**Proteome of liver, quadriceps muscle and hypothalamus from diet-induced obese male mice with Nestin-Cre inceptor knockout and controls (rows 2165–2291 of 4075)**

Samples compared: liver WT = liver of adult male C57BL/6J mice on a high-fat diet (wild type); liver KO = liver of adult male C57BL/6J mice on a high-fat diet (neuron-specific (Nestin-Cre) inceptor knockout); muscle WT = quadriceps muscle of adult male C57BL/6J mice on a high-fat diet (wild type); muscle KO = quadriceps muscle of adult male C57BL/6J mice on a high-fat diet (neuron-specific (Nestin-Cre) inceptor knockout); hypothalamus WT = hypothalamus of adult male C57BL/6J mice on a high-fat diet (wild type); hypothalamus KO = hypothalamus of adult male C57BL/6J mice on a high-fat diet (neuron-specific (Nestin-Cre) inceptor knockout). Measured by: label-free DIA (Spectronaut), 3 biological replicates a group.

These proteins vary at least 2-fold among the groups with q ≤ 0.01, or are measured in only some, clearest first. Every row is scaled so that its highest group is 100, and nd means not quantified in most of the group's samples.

Gene	Protein	liver WT	liver KO	muscle WT	muscle KO	hypothalamus WT	hypothalamus KO
Slirp	SRA stem-loop-interacting RNA-binding protein, mitochondrial	64	65	94	100	26	31
Nmral1	NmrA-like family domain-containing protein 1	27	22	21	29	94	100
Ankib1	Ankyrin repeat and IBR domain-containing protein 1	15	37	19	38	100	92
Akap8l	A-kinase anchor protein 8-like	14	19	nd	nd	92	100
Ppm1g	Protein phosphatase 1G	24	19	11	nd	84	100
Rab3gap2	Rab3 GTPase-activating protein non-catalytic subunit	27	31	14	31	95	100
Mtatp8	ATP synthase F(0) complex subunit 8	34	28	100	95	20	21
Ndufv1	NADH dehydrogenase [ubiquinone] flavoprotein 1, mitochondrial	26	25	91	100	40	42
Srsf5	Serine/arginine-rich splicing factor 5	100	84	26	23	83	84
Matk	Megakaryocyte-associated tyrosine-protein kinase	72	100	24	20	78	72
Parvb	Beta-parvin	24	24	76	100	8	10
Rpl30	Large ribosomal subunit protein eL30	80	100	31	38	7	8
Zbtb20	Zinc finger and BTB domain-containing protein 20	87	100	49	48	20	19
Enpp5	Ectonucleotide pyrophosphatase/phosphodiesterase family member 5	17	18	nd	nd	94	100
Skic3	Superkiller complex protein 3	52	57	100	87	25	27
Stk38l	Serine/threonine-protein kinase 38-like	22	35	100	98	58	58
Rpl22	Large ribosomal subunit protein eL22	100	75	35	35	27	29
Magi1	Isoform of Q6RHR9, Membrane-associated guanylate kinase, WW and PDZ domain-containing protein 1	9	10	100	nd	58	45
Anxa5	Annexin A5	100	89	27	24	58	64
Samm50	Sorting and assembly machinery component 50 homolog	28	25	76	100	45	44
Elmo2	Engulfment and cell motility protein 2	5	37	nd	nd	100	90
Ttc19	Tetratricopeptide repeat protein 19, mitochondrial	21	21	92	100	42	35
Adar	Double-stranded RNA-specific adenosine deaminase	15	11	nd	nd	100	86
Ndufb9	NADH dehydrogenase [ubiquinone] 1 beta subcomplex subunit 9	20	32	89	100	31	28
Gls2	Glutaminase liver isoform, mitochondrial	79	100	nd	nd	17	16
Ppif	Peptidyl-prolyl cis-trans isomerase F, mitochondrial	59	100	65	67	17	18
Bscl2	Seipin	15	24	nd	nd	92	100
Hgs	Hepatocyte growth factor-regulated tyrosine kinase substrate	33	39	28	26	92	100
Cnn3	Calponin-3	100	99	28	26	69	67
Actr10	Actin-related protein 10	20	26	32	22	77	100
Fga	Fibrinogen alpha chain	100	96	29	27	16	18
Rabgef1	Rab5 GDP/GTP exchange factor	29	33	100	92	97	84
Ssbp2	Single-stranded DNA-binding protein 2	16	9	nd	nd	98	100
Rcn3	Reticulocalbin-3	37	72	100	98	15	15
Mt-Cyb	Cytochrome b	24	19	100	90	21	27
Tbc1d5	TBC1 domain family member 5	26	29	41	nd	92	100
Chmp7	Charged multivesicular body protein 7	26	28	22	28	100	95
Pef1	Peflin	36	34	30	20	95	100
Macroh2a2	Core histone macro-H2A.2	20	20	23	22	94	100
Aars1	Alanine--tRNA ligase, cytoplasmic	76	70	29	32	94	100
Mmut	Methylmalonyl-CoA mutase, mitochondrial	99	100	25	20	31	31
Ak3	GTP:AMP phosphotransferase AK3, mitochondrial	100	84	22	19	48	46
Mrpl28	Large ribosomal subunit protein bL28m	53	58	100	78	23	30
Lamtor2	Ragulator complex protein LAMTOR2	nd	12	nd	nd	86	100
Erg28	Ergosterol biosynthetic protein 28 homolog	100	74	nd	nd	12	13
Fbxo22	F-box only protein 22	59	53	14	15	96	100
Tomm34	Mitochondrial import receptor subunit TOM34	30	32	90	81	97	100
Manba	Beta-mannosidase	69	100	nd	32	17	24
Klhl41	Kelch-like protein 41	nd	nd	54	100	21	nd
Fam120c	Constitutive coactivator of PPAR-gamma-like protein 2	24	22	54	53	100	100
Npc2	NPC intracellular cholesterol transporter 2	100	76	28	25	20	22
Hectd4	HECT domain-containing protein	16	30	nd	nd	97	100
Mxra7	Matrix-remodeling-associated protein 7	13	20	nd	nd	93	100
H2-K1	H-2 class I histocompatibility antigen, K-B alpha chain	100	65	nd	nd	21	11
Larp1b	HTH La-type RNA-binding domain-containing protein	100	81	35	nd	11	10
Usp40	Ubiquitin carboxyl-terminal hydrolase 40	100	92	nd	nd	nd	7
Synrg	Synergin gamma	10	11	nd	nd	100	98
Dhcr24	Delta(24)-sterol reductase	17	25	nd	100	nd	nd
Vwa8	von Willebrand factor A domain-containing protein 8	76	100	46	53	18	20
Xrcc5	X-ray repair cross-complementing protein 5	63	85	84	100	19	16
Ipo5	Importin-5	26	27	100	99	77	78
Vps51	Vacuolar protein sorting-associated protein 51 homolog	26	25	23	43	95	100
Luzp1	Leucine zipper protein 1	13	15	nd	nd	100	92
Wnk2	Isoform of Q3UH66, Non-specific serine/threonine protein kinase	22	23	38	36	86	100
Gars1	Glycine--tRNA ligase	30	33	96	100	63	69
Wasl	Actin nucleation-promoting factor WASL	41	66	19	16	100	87
Atg16l1	Autophagy-related protein 16-1	37	33	17	nd	88	100
Prpf19	Pre-mRNA-processing factor 19	100	96	26	21	84	81
Slk	STE20-like serine/threonine-protein kinase	30	19	15	25	76	100
Hccs	Holocytochrome c-type synthase	24	27	89	100	43	39
Fkbp8	Peptidyl-prolyl cis-trans isomerase FKBP8	100	91	20	19	83	76
Gart	Trifunctional purine biosynthetic protein adenosine-3	31	34	100	92	36	35
Hdac6	Protein deacetylase HDAC6	27	21	nd	nd	97	100
Mccc2	Methylcrotonoyl-CoA carboxylase beta chain, mitochondrial	100	85	57	59	27	27
Rplp0	Large ribosomal subunit protein uL10	100	76	38	38	35	31
Pdlim1	PDZ and LIM domain protein 1	100	96	56	34	14	17
Cd5l	CD5 antigen-like	94	100	24	46	14	10
Snx9	Sorting nexin-9	95	100	27	39	22	22
Rpl11	Large ribosomal subunit protein uL5	100	88	44	50	32	29
Rnf214	RING finger protein 214	7	5	nd	nd	91	100
Vps33a	Vacuolar protein sorting-associated protein 33A	32	25	42	33	100	96
Tpm3	Isoform of P21107, Tropomyosin alpha-3 chain	75	53	15	13	95	100
Rabgap1	Rab GTPase-activating protein 1	32	24	43	26	100	96
Uck1	Uridine-cytidine kinase 1	68	66	27	20	100	100
Itih4	Inter alpha-trypsin inhibitor, heavy chain 4	90	100	70	69	23	21
Arap1	Arf-GAP with Rho-GAP domain, ANK repeat and PH domain-containing protein 1	100	73	25	20	17	26
Tacc1	Transforming acidic coiled-coil-containing protein 1	17	10	nd	nd	99	100
Cnnm3	Metal transporter CNNM3	14	28	nd	nd	100	96
Rapgef4	Rap guanine nucleotide exchange factor 4	9	13	nd	nd	100	93
Samhd1	Deoxynucleoside triphosphate triphosphohydrolase SAMHD1	77	100	38	41	21	23
Myl6	Myosin light polypeptide 6	82	65	33	29	95	100
Glyctk	Isoform of Q8QZY2, Glycerate kinase	100	79	nd	nd	7	7
Tram1	Translocating chain-associated membrane protein 1	100	52	nd	nd	16	13
Mesd	LRP chaperone MESD	24	22	10	7	91	100
Stard5	StAR-related lipid transfer protein 5	100	43	nd	nd	10	9
Ccdc25	Coiled-coil domain-containing protein 25	70	68	97	100	27	28
Ighg1	Isoform of P01869, Ig gamma-1 chain C region secreted form	24	26	100	51	10	13
Eif4g3	Isoform of Q80XI3, Eukaryotic translation initiation factor 4 gamma 3	22	14	100	91	61	66
Igfbp4	Insulin-like growth factor-binding protein 4	100	78	nd	nd	22	18
Dcaf11	DDB1- and CUL4-associated factor 11	98	100	34	35	22	23
Stat5b	Signal transducer and activator of transcription 5B	100	88	38	54	16	13
Pex11b	Peroxisomal membrane protein 11B	91	100	60	59	25	26
Phkg2	Phosphorylase b kinase gamma catalytic chain, liver/testis isoform	87	100	nd	nd	36	32
Naglu	Alpha-N-acetylglucosaminidase	63	100	nd	nd	8	nd
Insr	Insulin receptor	53	61	100	67	20	17
Ubfd1	Ubiquitin domain-containing protein UBFD1	23	4	nd	nd	100	89
Agrn	Isoform of A2ASQ1, Agrin	24	29	49	59	92	100
Pdcd5	Programmed cell death protein 5	26	15	37	45	100	97
Pnck	Calcium/calmodulin-dependent protein kinase type 1B	nd	nd	nd	16	100	75
Anapc7	Anaphase-promoting complex subunit 7	11	16	nd	nd	98	100
Adgrl1	Isoform of Q80TR1, Adhesion G protein-coupled receptor L1	13	nd	nd	nd	100	93
Zfyve27	Protrudin	41	54	13	21	100	92
Ngly1	Peptide-N(4)-(N-acetyl-beta-glucosaminyl)asparagine amidase	66	58	100	94	25	29
Snx19	Sorting nexin-19	14	9	nd	nd	91	100
Rps3	Small ribosomal subunit protein uS3	100	86	33	40	30	31
Eipr1	EARP and GARP complex-interacting protein 1	36	35	32	29	100	85
Twf1	Twinfilin-1	92	75	21	28	98	100
Serpinb1a	Leukocyte elastase inhibitor A	58	70	24	20	92	100
Actr2	Actin-related protein 2	50	49	27	27	100	90
Epdr1	Mammalian ependymin-related protein 1	nd	8	68	78	93	100
Mocs1	Molybdenum cofactor biosynthesis protein 1	81	100	nd	18	13	8
Rps15	Small ribosomal subunit protein uS19	84	100	31	33	22	26
Pgam5	Serine/threonine-protein phosphatase PGAM5, mitochondrial	16	13	34	21	99	100
Wars1	Tryptophan--tRNA ligase, cytoplasmic	27	30	100	96	84	84
Gsto1	Glutathione S-transferase omega-1	100	73	20	26	57	60
Sub1	Activated RNA polymerase II transcriptional coactivator p15	14	15	nd	nd	89	100
Tmem106b	Transmembrane protein 106B	24	9	nd	nd	80	100